Human umbilical vein endothelial cell proteome under static culture, oscillatory flow and laminar flow

Human umbilical vein endothelial cells (HUVEC) were grown without flow or exposed to oscillatory or laminar shear stress, and whole-cell lysates were profiled. Laminar shear, typical of straight arterial segments, keeps endothelium quiescent and protective. Oscillatory shear, found at branches and bends where atherosclerosis develops, is linked to endothelial dysfunction. The transcription factors KLF2 and KLF4 are the main flow-responsive regulators of the protective laminar-flow programme.

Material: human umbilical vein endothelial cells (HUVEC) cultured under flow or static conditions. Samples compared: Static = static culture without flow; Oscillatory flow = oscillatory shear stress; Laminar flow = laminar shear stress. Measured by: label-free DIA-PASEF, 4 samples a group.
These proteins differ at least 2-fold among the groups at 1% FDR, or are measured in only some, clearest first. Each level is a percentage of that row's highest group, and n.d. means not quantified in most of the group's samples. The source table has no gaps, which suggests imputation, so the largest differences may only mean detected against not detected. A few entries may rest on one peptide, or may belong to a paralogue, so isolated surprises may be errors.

Gene name,Accession,Static,Oscillatory flow,Laminar flow
PI16,Q6UXB8,7,9,100
THBS1,P07996,55,100,8
KLF4,O43474,16,13,100
HMOX1,P09601,9,70,100
PLVAP,Q9BX97,20,29,100
ADAM15,Q13444,26,28,100
AQP1,P29972,23,9,100
SLCO2A1,Q92959,21,12,100
NHERF2,Q15599,33,34,100
RPLP1,P05386,100,35,10
ADAMTS4,O75173,65,19,100
LGALS9,O00182,38,25,100
HSPA12B,Q96MM6,49,32,100
SOX18,P35713,100,50,22
FAR1,Q8WVX9,34,97,100
HEG1,Q9ULI3,27,25,100
PROS1,P07225,100,26,38
PLPP3,O14495,22,29,100
PGAP6,Q9HCN3,24,100,87
P4HA3,Q7Z4N8,100,83,23
EFNB1,P98172,43,21,100
LOX,P28300,100,37,23
CCN1,O00622,100,73,15
ASS1,P00966,26,29,100
HYAL2,Q12891,33,39,100
PODXL,O00592,33,44,100
CMKLR1,Q99788,18,21,100
GJA5,P36382,100,19,63
CASKIN2,Q8WXE0,39,34,100
PCDH12,Q9NPG4,19,30,100
PTPRF,P10586,100,70,34
ADAMTS1,Q9UHI8,33,27,100
ITGB4,P16144,51,26,100
SLC7A11,Q9UPY5,23,100,76
ID3,Q02535,41,100,24
PPAT,Q06203,100,36,30
CYP1B1,Q16678,20,21,100
COL13A1,Q5TAT6,34,36,100
KDM4A,O75164,23,70,100
CTHRC1,Q96CG8,91,100,36
SLC38A2,Q96QD8,24,100,68
COL4A1,P02462,26,100,91
HECW2,Q9P2P5,33,73,100
MGP,P08493,100,71,27
PALM,O75781,31,25,100
CALCRL,Q16602,43,41,100
BCAM,P50895,69,41,100
SIGIRR,Q6IA17,34,34,100
TNS2,Q63HR2,43,59,100
ADAM19,Q9H013,23,27,100
C1QTNF6,Q9BXI9,41,34,100
NRP2,O60462,34,59,100
CD34,P28906,24,23,100
ANPEP,P15144,43,68,100
ANGPTL4,Q9BY76,100,27,31
RGCC,Q9H4X1,84,100,28
SYNC,Q9H7C4,32,33,100
NHSL3,Q9P206,41,35,100
DERPC,P0CG12,100,54,42
SDHB,P21912,100,45,48
COL12A1,Q99715,100,99,26
KRTCAP2,Q8N6L1,94,100,32
SRPX,P78539,100,60,39
FBXO22,Q8NEZ5,100,42,47
APOL2,Q9BQE5,54,48,100
TINAGL1,Q9GZM7,50,37,100
SEMA6B,Q9H3T3,87,100,33
TEK,Q02763,53,48,100
PTGS2,P35354,28,84,100
NDRG1,Q92597,40,39,100
PTPRG,P23470,36,40,100
TNS1,Q9HBL0,57,40,100
COL4A2,P08572,36,100,81
IREB2,P48200,49,95,100
SEC14L1,Q92503,29,100,83
DKK3,Q9UBP4,100,59,37
APOL3,O95236,70,35,100
MPV17,P39210,100,82,30
TMBIM1,Q969X1,41,71,100
GPAT3,Q53EU6,39,40,100
EPHB4,P54760,48,69,100
LMO7,Q8WWI1,58,42,100
LRIG1,Q96JA1,48,100,34
LDLR,P01130,31,93,100
PLEKHG5,O94827,44,40,100
NPR1,P16066,59,35,100
ROBO4,Q8WZ75,43,100,57
CYP27A1,Q02318,100,62,44
NTN4,Q9HB63,62,100,44
TFPI,P10646,100,83,48
VGLL4,Q14135,53,37,100
SLC4A2,P04920,42,64,100
KDR,P35968,36,66,100
GSTM1,P09488,100,63,36
CCM2,Q9BSQ5,92,100,39
FECH,P22830,100,45,55
DTX3L,Q8TDB6,89,48,100
LAMA5,O15230,99,46,100
PCDH10,Q9P2E7,82,100,48
AHNAK2,Q8IVF2,47,68,100
LTBP1,Q14766,78,100,41
NOS3,P29474,47,41,100
GDF15,Q99988,100,49,41
TTYH3,Q9C0H2,50,92,100
NDRG4,Q9ULP0,45,81,100
ZHX1,Q9UKY1,46,88,100
SCD,O00767,39,100,97
RASSF2,P50749,97,100,44
LOXL2,Q9Y4K0,100,80,49
TIMP1,P01033,61,41,100
ADGRG1,Q9Y653,54,45,100
LYN,P07948,48,66,100
SULF1,Q8IWU6,58,49,100
PLAU,P00749,100,43,79
LAMB3,Q13751,100,45,93
DUSP6,Q16828,100,45,43
LRRC32,Q14392,80,48,100
NDC80,O14777,100,41,49
ITGA10,O75578,90,48,100
COL18A1,P39060,78,100,46
KIAA1671,Q9BY89,50,47,100
TRMT5,Q32P41,100,92,43
CUL7,Q14999,100,91,45
TMEM14C,Q9P0S9,100,88,44
SERINC1,Q9NRX5,44,79,100
TCN2,P20062,48,59,100
TGFBR2,P37173,50,100,85
CRYBG1,Q9Y4K1,100,65,48
UBB/UBC,P0CG47,44,95,100
GASK1B,Q6UWH4,46,100,71
LRATD2,Q96KN1,77,100,49
STEAP3,Q658P3,100,64,48
B4GAT1,O43505,100,57,45
ANGPT2,O15123,100,90,50
BCAR3,O75815,80,49,100
TSC22D1,Q15714,53,47,100
ERI1,Q8IV48,100,51,48

Proteins highest under laminar flow include KLF4 and several genes known to respond to protective flow, such as PI16, HEG1, AQP1, HMOX1, ASS1 and PLPP3. Thrombospondin-1 and CCN1, which disturbed flow or static culture are known to favour, are lowest under laminar flow. Oscillatory flow changes fewer proteins than laminar flow, though some, such as thrombospondin-1 and heme oxygenase 1, rise under it relative to static culture.